**Protein levels across four Listeria monocytogenes strains: EGD-e, C5, 6179 and Scott A (1 to 144 of 289)**

Whole-cell protein extracts from four strains of the food-borne pathogen Listeria monocytogenes were compared by label-free proteomics. EGD-e is the standard serotype 1/2a laboratory reference strain, Scott A is a serotype 4b strain from a listeriosis outbreak, and 6179 is a strain isolated from food processing. Strains of one species differ in accessory genes such as prophages, surface proteins and cell-wall synthesis enzymes, so some proteins can be near or below detection in strains that lack the gene or express it weakly.

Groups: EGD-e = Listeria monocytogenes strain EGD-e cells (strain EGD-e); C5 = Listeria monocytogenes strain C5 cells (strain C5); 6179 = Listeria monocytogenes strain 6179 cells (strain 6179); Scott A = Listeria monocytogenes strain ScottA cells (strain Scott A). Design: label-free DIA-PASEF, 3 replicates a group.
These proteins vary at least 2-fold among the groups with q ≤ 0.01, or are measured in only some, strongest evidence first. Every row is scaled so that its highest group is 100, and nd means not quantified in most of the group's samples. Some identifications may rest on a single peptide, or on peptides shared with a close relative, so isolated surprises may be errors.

Gene name	Accession	Name	EGD-e	C5	6179	Scott A
lmo0129	Q8YAJ6	Lmo0129 protein	100	1	2	<1
lmo0183	Q8YAE7	Lmo0183 protein	3	3	4	100
lmo0127	Q8YAJ7	Lmo0127 protein	100	6	4	4
lmo2362	Q8Y4S1	Glutamate/gamma-aminobutyrate antiporter	2	59	100	3
flaA	Q02551	Flagellin	2	33	23	100
gadB	Q9EYW9	Glutamate decarboxylase beta	3	63	100	5
lmo0184	Q8YAE6	oligo-1,6-glucosidase	5	5	5	100
lmaA	Q7AP93	Antigen A	100	5	4	3
lmo1084	Q8Y834	dTDP-4-dehydrorhamnose reductase	100	<1	78	4
sepA	Q8Y5B0	Linear primary-alkylsulfatase	13	47	100	4
lmo0181	Q8YAE9	Lmo0181 protein	4	4	7	100
inlA	P0DJM0	Internalin A	17	100	5	91
lmo0125	Q8YAJ9	Lmo0125 protein	100	7	5	6
tarI	Q8Y832	Ribitol-5-phosphate cytidylyltransferase	100	10	84	5
rsbT	Q8Y8K8	RsbT protein	7	99	86	100
lmaB	Q7AP94	Antigen B	100	9	5	5
lmo0617	Q8Y9B5	Lmo0617 protein	100	19	5	11
lmo0723	Q8Y919	Lmo0723 protein	9	57	48	100
pgdA	Q8Y9V5	Peptidoglycan-N-acetylglucosamine deacetylase PgdA	100	13	14	11
lmo1080	Q8Y838	Lmo1080 protein	100	10	77	8
lmo0182	Q8YAE8	Lmo0182 protein	9	8	8	100
lmo0515	Q8Y9L2	Lmo0515 protein	8	100	89	63
lmo1143	Q8Y7X6	Lmo1143 protein	10	10	89	100
lmo2067	Q8Y5J3	choloylglycine hydrolase	8	47	100	72
opuCA	Q7AP65	Quaternary amine transport ATP-binding protein	10	78	87	100
lmo2391	Q8Y4P4	Lmo2391 protein	8	100	64	52
lmo0122	Q8YAK2	Lmo0122 protein	100	10	11	9
lmo2691	Q8Y3Y8	Peptidoglycan hydrolase	100	13	16	8
lmo0124	Q8YAK0	Lmo0124 protein	100	11	nd	8
lmo0794	Q8Y8U8	Lmo0794 protein	10	100	76	96
lmo0398	Q8Y9X0	Lmo0398 protein	5	53	100	21
lmo1083	Q8Y835	dTDP-glucose 4,6-dehydratase	100	10	96	7
lmo2318	Q8Y4W1	Lmo2318 protein	100	nd	nd	7
lmo2050	Q8Y5K9	UvrABC system protein A	100	14	12	13
lmo0119	Q7AP92	Lmo0119 protein	100	13	7	6
lmo1154	Q8Y7W5	Lmo1154 protein	6	9	100	58
lmo0133	Q8YAJ2	Lmo0133 protein	9	79	100	80
lmo1830	Q8Y669	Lmo1830 protein	15	80	100	90
lmo2588	Q8Y467	Lmo2588 protein	100	17	14	13
lmo2125	Q929P4	Maltodextrin-binding protein	8	10	36	100
lmo1241	Q8Y7N3	Lmo1241 protein	10	36	100	73
lmo0265	Q7AP85	Probable succinyl-diaminopimelate desuccinylase	11	75	100	45
lmo2126	Q8Y5D9	Lmo2126 protein	7	10	33	100
lmo2097	Q8Y5G6	Lmo2097 protein	8	15	41	100
lmo2161	Q8Y5A7	Lmo2161 protein	15	13	100	99
lmo0344	Q8YA22	Lmo0344 protein	8	65	100	78
lmo2434	Q8Y4K4	Probable glutamate decarboxylase gamma	12	65	100	94
lmo0670	Q8Y963	Lmo0670 protein	14	35	100	43
cbiK	Q8Y7R9	CbiK protein	15	11	100	78
lmaC	Q7AP95	LmaC protein	100	nd	9	nd
lmo0947	Q8Y8F7	Lmo0947 protein	7	72	100	nd
lmo0688	Q8Y949	Lmo0688 protein	12	45	48	100
lmo1152	Q8Y7W7	Lmo1152 protein	8	7	100	66
lmo1165	Q8Y7V4	Lmo1165 protein	8	10	100	84
lmo2319	Q8Y4W0	Lmo2319 protein	100	nd	nd	6
lmo0345	Q8YA21	Lmo0345 protein	6	49	100	33
lmo0342	Q8YA23	Transketolase	8	47	100	72
lmo2155	Q8Y5B2	Ribonucleoside-diphosphate reductase	100	22	18	25
tal2	P66957	Probable transaldolase 2	8	43	100	66
cbiF	Q8Y7S4	CbiF protein	10	11	100	56
lmo2094	Q8Y5G9	Lmo2094 protein	7	15	45	100
lmo2761	Q8Y3S1	Lmo2761 protein	29	14	100	84
lmo2751	Q8Y3T0	Lmo2751 protein	100	28	19	20
lmo2663	Q8Y414	Lmo2663 protein	11	100	70	54
fhs	Q8Y624	Formate--tetrahydrofolate ligase	19	80	100	96
lmo1159	Q8Y7W0	Lmo1159 protein	3	7	100	67
lmo2843	Q8Y3J2	Lmo2843 protein	100	15	83	nd
lmo1998	Q8Y5Q8	Fructosamine deglycase	18	24	100	88
fsa_like	Q8Y990	DHA Aldolase	14	32	84	100
lmo0279	Q8YA80	Lmo0279 protein	100	18	27	33
lmo1082	Q8Y836	dTDP-4-dehydrorhamnose 3,5-epimerase	100	12	71	10
lmo2585	Q8Y470	Lmo2585 protein	12	32	100	68
lmo2714	Q8Y3W5	Cell wall protein Lmo2714	100	21	19	13
lmo2572	Q8Y483	Lmo2572 protein	10	100	67	55
lmo2121	Q8Y5E3	Lmo2121 protein	18	14	42	100
lmo1730	Q8Y6F7	Lmo1730 protein	13	43	70	100
lmo1081	Q8Y837	Glucose-1-phosphate thymidylyltransferase	93	20	100	5
lmo0027	Q8YAT6	Lmo0027 protein	12	51	91	100
lmo0134	Q8YAJ1	Lmo0134 protein	6	77	98	100
cbiG	Q8Y7S3	CbiG protein	13	10	82	100
lmo1140	Q8Y7X9	Lmo1140 protein	8	37	100	63
lmo1153	Q8Y7W6	Lmo1153 protein	12	18	100	77
lmo1528	Q8Y702	Lmo1528 protein	100	6	54	15
lmo2696	Q8Y3Y3	phosphoenolpyruvate--glycerone phosphotransferase	13	92	100	89
lmo1142	Q8Y7X7	Lmo1142 protein	14	16	99	100
lmo2154	Q8Y5B3	Ribonucleoside-diphosphate reductase subunit beta	100	18	19	22
lmo0322	Q8YA42	Lmo0322 protein	6	100	nd	80
lmo0227	Q8YAB9	tRNA-dihydrouridine synthase	100	27	23	21
lmo2586	Q8Y469	Lmo2586 protein	17	39	100	78
lmo1261	Q8Y7L6	Lmo1261 protein	15	90	100	77
lmo2296	Q8Y4Y3	Lmo2296 protein	58	100	7	67
cbiL	Q8Y7R8	CbiL protein	nd	8	100	91
lmo0502	Q8Y9M4	Lmo0502 protein	11	18	100	47
lmo2163	Q8Y5A5	Lmo2163 protein	22	14	66	100
glpD	Q8Y7I4	Glycerol-3-phosphate dehydrogenase	20	76	100	100
lmo0697	Q92DV7	Flagellar hook protein FlgE	8	43	32	100
lmo2752	Q8Y3S9	Lmo2752 protein	100	34	19	22
lmo0278	Q8YA81	Lmo0278 protein	22	26	28	100
cspD	Q92AD0	CspD protein	9	10	100	44
lmo2160	Q8Y5A8	Lmo2160 protein	20	18	65	100
lmo2650	Q8Y425	Lmo2650 protein	26	100	17	20
lmo2128	Q8Y5D7	Lmo2128 protein	18	21	20	100
moaA	Q8Y870	GTP 3',8-cyclase	22	42	87	100
lmo0120	Q8YAK4	Lmo0120 protein	100	14	26	23
lmo0782	Q8Y8W0	Lmo0782 protein	10	26	100	44
lmo1791	Q8Y6A4	Lmo1791 protein	22	100	93	81
opuCC	Q7AP67	OpuCC protein	20	100	97	98
lmo1433	Q8Y768	Lmo1433 protein	13	100	68	83
lmo0481	Q8Y9P3	Lmo0481 protein	18	66	56	100
lmo0399	Q92EN6	Lmo0399 protein	11	100	32	19
lmo1155	Q8Y7W4	Lmo1155 protein	13	11	100	33
lmo0126	Q8YAJ8	Lmo0126 protein	100	8	8	9
arcA	Q8YAS0	Arginine deiminase	22	70	100	81
lmo0689	Q8Y948	Lmo0689 protein	17	51	54	100
lmo0121	Q8YAK3	Lmo0121 protein	100	12	12	11
lmo2697	Q8Y3Y2	phosphoenolpyruvate--glycerone phosphotransferase	17	91	73	100
lmo0913	Q8Y8I9	Aldehyde dehydrogenase	22	93	100	88
lmo2213	Q8Y563	Heme-degrading monooxygenase	13	100	68	79
lmo1201	Q8Y7S0	Uroporphyrinogen-III C-methyltransferase	17	21	100	58
lmo1694	Q8Y6J0	Lmo1694 protein	24	98	100	100
lmo2324	Q8Y4V6	Lmo2324 protein	100	19	24	nd
lmo0123	Q8YAK1	Lmo0123 protein	100	26	19	25
lmo2673	Q8Y405	Lmo2673 protein	11	100	41	43
lmo2664	Q8Y413	Lmo2664 protein	19	100	88	86
lmo2303	Q8Y4X6	Protein gp66	100	18	14	18
lmo2002	Q8Y5Q4	Lmo2002 protein	19	51	100	99
lmo0348	Q8YA18	phosphoenolpyruvate--glycerone phosphotransferase	14	55	100	62
cobQ	Q8Y7R3	Cobyric acid synthase	19	33	66	100
dltA	Q8Y8D4	D-alanine--D-alanyl carrier protein ligase	100	42	50	25
lmo2149	Q8Y5B6	Lmo2149 protein	100	27	22	24
lmo0699	Q8Y942	Flagellar motor switch protein FliM	11	43	28	100
lmo2742	Q8Y3T9	Lmo2742 protein	24	62	67	100
lmo2665	Q8Y412	Lmo2665 protein	20	97	67	100
lacD	Q8Y9I9	Tagatose 1,6-diphosphate aldolase	31	70	100	90
lmo2648	Q8Y427	Lmo2648 protein	35	100	26	31
lmo0783	Q8Y8V9	Lmo0783 protein	22	37	100	34
lmo2153	Q8Y5B4	Lmo2153 protein	100	22	26	28
lmo2695	Q8Y3Y4	phosphoenolpyruvate--glycerone phosphotransferase	19	100	97	98
ackA2	Q8Y7V1	Acetate kinase 2	32	15	100	50
lmo2259	Q8Y519	Lmo2259 protein	25	85	49	100
lmo0025	Q8YAT8	UPF0309 protein lmo0025	nd	23	71	100
lmo0796	Q8Y8U6	Lmo0796 protein	17	56	100	82
tarJ	Q8Y831	Ribulose-5-phosphate reductase	99	32	100	19
lmo0673	Q92DY0	Lmo0673 protein	14	48	81	100

A block of proteins from the lmo0122–lmo0129 region, which lies in a phage-remnant region of the EGD-e genome, peaks in EGD-e and is low or not detected in the other strains. The rhamnose and ribitol teichoic acid enzymes dTDP-4-dehydrorhamnose reductase (lmo1084), TarI and lmo1080 are high in EGD-e and 6179 but low in Scott A and C5. The low rhamnose enzyme in Scott A fits the cell-wall chemistry of serotype 4b strains, whose teichoic acids lack rhamnose. A set of sugar-metabolism proteins (lmo0181–lmo0184) is high almost only in Scott A.